## Plasma anionic metabolites in never, current and former smokers (Homo sapiens)

Plasma came from participants aged about 45–80 in a multicentre COPD cohort. Current and former smokers had at least 10 pack-years of smoking, and never-smoking controls were age- and sex-matched. Samples were profiled by untargeted reversed-phase negative-ion LC-MS/MS. Smoking groups also differ in lung disease, age and medication use, which can shape plasma chemistry.

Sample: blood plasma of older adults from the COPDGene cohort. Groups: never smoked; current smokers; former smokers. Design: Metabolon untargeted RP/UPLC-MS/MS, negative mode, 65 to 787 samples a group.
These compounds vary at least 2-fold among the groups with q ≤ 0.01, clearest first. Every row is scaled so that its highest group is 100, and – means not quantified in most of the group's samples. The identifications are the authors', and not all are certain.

2,4-Dimethylphenol sulfate or 2,5-Dimethylphenol sulfate	never smoked = 15, current smokers = 100, former smokers = 16
2-Naphthol sulfate	never smoked = 18, current smokers = 100, former smokers = 20
o-Cresol sulfate	never smoked = 30, current smokers = 100, former smokers = 31
3-Ethylcatechol sulfate	never smoked = 49, current smokers = 100, former smokers = 56
CMPF	never smoked = 80, current smokers = 46, former smokers = 100
3-Methylcatechol sulfate	never smoked = 39, current smokers = 100, former smokers = 82
Hydroxy-CMPF (tentative)	never smoked = 99, current smokers = 45, former smokers = 100
2-Furoylglycine	never smoked = 33, current smokers = 62, former smokers = 100
3-Hydroxypyridine sulfate	never smoked = 23, current smokers = 79, former smokers = 100
3-Phenylpropanoic acid	never smoked = 100, current smokers = 44, former smokers = 62
Salicyluric acid	never smoked = 90, current smokers = 47, former smokers = 100

Sulfate conjugates of aromatic compounds found in tobacco smoke, such as dimethylphenol, 2-naphthol, o-cresol and alkylcatechol sulfates, are highest in current smokers, in several cases by about fivefold over both other groups. CMPF and hydroxy-CMPF, furan fatty-acid metabolites linked to fish intake, are lowest in current smokers. The comparison is observational, so diet and other lifestyle differences between groups contribute.